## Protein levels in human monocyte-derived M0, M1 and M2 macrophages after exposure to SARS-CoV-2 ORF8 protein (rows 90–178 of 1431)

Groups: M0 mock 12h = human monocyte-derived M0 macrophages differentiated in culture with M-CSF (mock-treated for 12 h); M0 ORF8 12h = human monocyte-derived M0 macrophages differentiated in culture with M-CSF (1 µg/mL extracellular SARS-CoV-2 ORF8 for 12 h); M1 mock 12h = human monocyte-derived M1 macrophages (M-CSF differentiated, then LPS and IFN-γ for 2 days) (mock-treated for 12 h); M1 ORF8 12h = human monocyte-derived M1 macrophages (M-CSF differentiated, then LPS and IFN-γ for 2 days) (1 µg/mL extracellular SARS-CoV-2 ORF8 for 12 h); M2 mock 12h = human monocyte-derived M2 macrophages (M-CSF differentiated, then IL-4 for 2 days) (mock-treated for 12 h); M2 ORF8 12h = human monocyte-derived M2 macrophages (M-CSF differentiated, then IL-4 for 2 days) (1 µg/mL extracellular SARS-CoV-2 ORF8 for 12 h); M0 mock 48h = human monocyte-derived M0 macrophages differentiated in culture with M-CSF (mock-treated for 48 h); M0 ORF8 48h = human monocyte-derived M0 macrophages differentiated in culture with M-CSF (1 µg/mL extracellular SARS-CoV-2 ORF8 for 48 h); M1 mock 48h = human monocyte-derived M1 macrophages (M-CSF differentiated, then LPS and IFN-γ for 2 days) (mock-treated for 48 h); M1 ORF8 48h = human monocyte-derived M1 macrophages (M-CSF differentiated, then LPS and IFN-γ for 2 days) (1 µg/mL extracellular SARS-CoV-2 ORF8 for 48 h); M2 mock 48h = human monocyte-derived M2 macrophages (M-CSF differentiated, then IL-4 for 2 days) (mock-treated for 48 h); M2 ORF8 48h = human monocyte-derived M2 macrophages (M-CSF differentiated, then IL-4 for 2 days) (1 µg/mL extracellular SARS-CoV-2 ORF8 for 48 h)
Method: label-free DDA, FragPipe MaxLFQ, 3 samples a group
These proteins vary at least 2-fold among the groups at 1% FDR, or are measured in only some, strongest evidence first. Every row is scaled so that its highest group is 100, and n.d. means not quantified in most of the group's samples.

Gene	Accession	Protein name	M0 mock 12h	M0 ORF8 12h	M1 mock 12h	M1 ORF8 12h	M2 mock 12h	M2 ORF8 12h	M0 mock 48h	M0 ORF8 48h	M1 mock 48h	M1 ORF8 48h	M2 mock 48h	M2 ORF8 48h
PLCB2	Q00722	1-phosphatidylinositol 4,5-bisphosphate phosphodiesterase beta-2	58	51	24	26	97	98	51	49	21	26	100	94
GIMAP4	Q9NUV9	GTPase IMAP family member 4	30	23	89	97	25	24	23	22	100	95	20	16
STBD1	O95210	Starch-binding domain-containing protein 1	28	36	100	87	19	20	32	32	97	93	19	22
ACP3	P15309	Prostatic acid phosphatase	31	31	94	81	28	27	33	28	100	83	27	22
CD300A	Q9UGN4	CMRF35-like molecule 8	64	65	20	17	100	82	81	67	19	21	99	79
SPN	P16150	Leukosialin	33	34	28	22	94	91	33	38	25	24	100	95
FABP4	P15090	Fatty acid-binding protein, adipocyte	24	20	15	17	70	70	17	25	8	12	100	88
DENND4C	Q5VZ89	DENN domain-containing protein 4C	80	67	22	22	100	89	71	62	20	23	84	72
IL1RN	P18510	Interleukin-1 receptor antagonist protein	9	n.d.	24	31	70	100	n.d.	11	20	17	66	76
PHRF1	Q9P1Y6	PHD and RING finger domain-containing protein 1	n.d.	n.d.	n.d.	12	100	n.d.	n.d.	92	13	12	97	93
PLBD1	Q6P4A8	Phospholipase B-like 1	74	73	28	24	100	85	71	71	23	20	92	87
FGD3	Q5JSP0	FYVE, RhoGEF and PH domain-containing protein 3	36	34	92	92	24	21	39	35	100	83	23	23
AIFM2	Q9BRQ8	Ferroptosis suppressor protein 1	23	25	99	100	26	26	24	25	100	96	24	32
PLOD1	Q02809	Procollagen-lysine,2-oxoglutarate 5-dioxygenase 1	71	80	27	25	83	73	88	89	33	36	100	92
ACOT7	O00154	Cytosolic acyl coenzyme A thioester hydrolase	36	26	19	21	92	84	24	24	18	21	90	100
PALM2AKAP2	Q9Y2D5	PALM2-AKAP2 fusion protein	21	19	94	100	39	48	12	24	71	77	39	44
RNASET2	O00584	Ribonuclease T2	85	100	23	20	91	100	96	78	21	28	94	91
DDX24	Q9GZR7	ATP-dependent RNA helicase DDX24	25	28	84	78	22	25	26	28	100	89	27	29
SLC26A11	Q86WA9	Sodium-independent sulfate anion transporter	70	72	27	24	89	77	86	74	23	25	100	79
CYP1B1	Q16678	Cytochrome P450 1B1	16	73	25	100	21	65	25	45	33	67	28	49
PRCP	P42785	Lysosomal Pro-X carboxypeptidase	87	86	32	26	83	75	100	88	36	30	89	77
ITPRIP	Q8IWB1	Inositol 1,4,5-trisphosphate receptor-interacting protein	23	25	100	78	24	24	24	24	94	68	26	23
PLAU	P00749	Urokinase-type plasminogen activator	32	29	100	88	18	23	30	33	88	80	22	24
TPP1	O14773	Tripeptidyl-peptidase 1	77	82	33	25	78	70	100	97	39	37	100	93
FAS	P25445	Tumor necrosis factor receptor superfamily member 6	13	15	89	69	n.d.	17	22	27	100	70	n.d.	22
DPP7	Q9UHL4	Dipeptidyl peptidase 2	79	80	25	18	73	70	100	92	25	23	99	84
MYO1G	B0I1T2	Unconventional myosin-Ig	39	40	99	82	30	28	43	38	100	78	33	26
SP100	P23497	Nuclear autoantigen Sp-100	30	32	90	94	26	25	31	30	100	84	27	24
PLSCR1	O15162	Phospholipid scramblase 1	21	20	100	75	15	13	26	22	100	70	17	13
ITPR1	Q14643	Inositol 1,4,5-trisphosphate-gated calcium channel ITPR1	35	37	91	74	27	26	44	44	100	87	31	32
NAGLU	P54802	Alpha-N-acetylglucosaminidase	93	100	32	25	84	77	99	86	33	25	91	79
IL16	Q14005	Pro-interleukin-16	91	71	29	37	97	100	83	80	26	35	88	94
PTPN1	P18031	Tyrosine-protein phosphatase non-receptor type 1	29	34	100	86	30	28	33	35	94	90	33	33
PLD1	Q13393	Phospholipase D1	39	42	95	76	27	26	42	43	100	82	30	28
PPT1	P50897	Palmitoyl-protein thioesterase 1	60	62	28	23	80	82	63	67	30	34	99	100
PTPRE	P23469	Receptor-type tyrosine-protein phosphatase epsilon	39	31	25	24	100	92	33	39	24	29	98	82
CRYL1	Q9Y2S2	Lambda-crystallin homolog	100	74	21	26	62	56	93	73	25	25	52	47
CHI3L1	P36222	Chitinase-3-like protein 1	48	75	21	23	54	63	44	51	17	39	79	100
LRP1	Q07954	Prolow-density lipoprotein receptor-related protein 1	92	100	32	28	80	76	95	87	32	38	92	80
GLB1	P16278	Beta-galactosidase	78	83	30	25	80	72	97	83	34	37	100	84
ADAMDEC1	O15204	ADAM DEC1	15	24	66	68	n.d.	n.d.	26	37	100	85	n.d.	n.d.
STOM	P27105	Stomatin	37	42	94	86	34	37	36	29	100	78	33	26
GPR84	Q9NQS5	G-protein coupled receptor 84	17	20	100	63	16	13	19	21	98	71	15	20
CTNNA1	P35221	Catenin alpha-1	32	35	16	21	79	65	35	36	n.d.	17	100	76
B4GALT1	P15291	Beta-1,4-galactosyltransferase 1	21	29	100	71	20	25	21	25	82	44	20	21
TLR8	Q9NR97	Toll-like receptor 8	42	41	100	94	34	29	42	39	90	84	33	29
GP9	P14770	Platelet glycoprotein IX	35	44	100	93	12	20	37	28	95	69	n.d.	n.d.
SDS	P20132	L-serine dehydratase/L-threonine deaminase	100	79	14	19	25	29	55	36	13	13	13	20
MTHFD2	P13995	Bifunctional methylenetetrahydrofolate dehydrogenase/cyclohydrolase, mitochondrial	17	20	90	100	22	32	18	26	70	72	24	39
TP53I11	O14683	Tumor protein p53-inducible protein 11	83	86	29	21	81	65	91	100	23	27	89	96
FGL2	Q14314	Fibroleukin	13	13	n.d.	n.d.	74	79	17	16	n.d.	16	100	55
UXS1	Q8NBZ7	UDP-glucuronic acid decarboxylase 1	33	41	99	82	26	27	40	47	100	84	32	32
KIAA0930	Q6ICG6	Uncharacterized protein KIAA0930	100	85	31	33	98	91	90	80	29	36	90	87
ADA	P00813	Adenosine deaminase	68	58	81	96	36	32	62	63	98	100	27	26
IFIT3	O14879	Interferon-induced protein with tetratricopeptide repeats 3	18	21	69	100	29	25	16	14	65	75	23	16
SLC30A1	Q9Y6M5	Proton-coupled zinc antiporter SLC30A1	16	26	86	94	20	17	23	26	80	100	n.d.	16
SQOR	Q9Y6N5	Sulfide:quinone oxidoreductase, mitochondrial	32	34	93	86	32	31	36	39	100	93	35	35
NIBAN2	Q96TA1	Protein Niban 2	49	46	35	42	94	100	41	44	30	33	77	98
CD36	P16671	Platelet glycoprotein 4	82	100	33	30	51	58	92	90	29	27	47	55
DOCK4	Q8N1I0	Dedicator of cytokinesis protein 4	31	32	94	74	28	27	35	37	100	77	28	29
SP110	Q9HB58	Sp110 nuclear body protein	n.d.	n.d.	100	71	n.d.	n.d.	10	14	77	67	13	16
SLAMF8	Q9P0V8	SLAM family member 8	21	74	90	97	33	54	50	98	82	100	51	60
C5AR1	P21730	C5a anaphylatoxin chemotactic receptor 1	89	100	30	28	63	59	87	88	21	29	56	55
PSME2	Q9UL46	Proteasome activator complex subunit 2	34	28	82	100	36	31	31	29	87	96	32	28
PTGS1	P23219	Prostaglandin G/H synthase 1	28	32	42	38	75	69	32	31	36	30	100	78
SRGN	P10124	Serglycin	n.d.	20	100	89	23	26	15	19	78	48	26	33
MYO1D	O94832	Unconventional myosin-Id	81	95	31	28	51	45	100	87	32	25	49	47
RIPK2	O43353	Receptor-interacting serine/threonine-protein kinase 2	44	38	82	100	32	35	39	34	79	82	30	29
NRP1	O14786	Neuropilin-1	47	81	24	23	80	85	74	100	24	41	99	99
FCHO2	Q0JRZ9	F-BAR domain only protein 2	91	87	32	41	98	100	97	95	31	43	91	87
APBB1IP	Q7Z5R6	Amyloid beta A4 precursor protein-binding family B member 1-interacting protein	55	49	21	30	100	93	46	43	20	30	91	76
LCP2	Q13094	Lymphocyte cytosolic protein 2	37	29	91	100	38	36	31	31	81	74	28	28
FHL1	Q13642	Four and a half LIM domains protein 1	53	58	100	90	22	29	44	38	80	64	22	18
MDH1	P40925	Malate dehydrogenase, cytoplasmic	55	39	27	32	100	93	44	42	29	33	87	85
GM2A	P17900	Ganglioside GM2 activator	65	70	22	21	79	89	75	75	20	29	83	100
CD84	Q9UIB8	SLAM family member 5	67	83	30	33	63	66	83	100	29	39	69	75
CEBPB	P17676	CCAAT/enhancer-binding protein beta	23	27	99	72	33	36	19	25	100	61	33	42
TSFM	P43897	Elongation factor Ts, mitochondrial	39	42	100	82	31	31	37	37	99	85	33	29
SCARB1	Q8WTV0	Scavenger receptor class B member 1	90	85	31	27	96	73	96	90	29	28	100	92
FABP5	Q01469	Fatty acid-binding protein 5	79	61	29	37	100	100	59	66	25	29	87	93
PLXND1	Q9Y4D7	Plexin-D1	74	100	25	28	48	58	67	92	21	25	44	61
ABHD6	Q9BV23	Monoacylglycerol lipase ABHD6	58	60	33	31	83	78	63	63	33	40	100	89
NUP50	Q9UKX7	Nuclear pore complex protein Nup50	39	43	91	79	29	25	43	35	100	83	30	25
GALNS	P34059	N-acetylgalactosamine-6-sulfatase	59	63	26	23	64	79	75	69	27	26	89	100
PYGL	P06737	Glycogen phosphorylase, liver form	77	65	28	34	100	92	66	63	28	32	97	84
DOP1B	Q9Y3R5	Protein DOP1B	100	79	38	32	88	81	84	75	29	35	71	69
LRPAP1	P30533	Alpha-2-macroglobulin receptor-associated protein	88	86	26	21	78	68	100	89	26	29	94	78
ZYX	Q15942	Zyxin	100	89	35	42	81	91	83	81	31	39	65	77
F13A1	P00488	Coagulation factor XIII A chain	54	65	100	91	39	45	42	37	81	64	29	24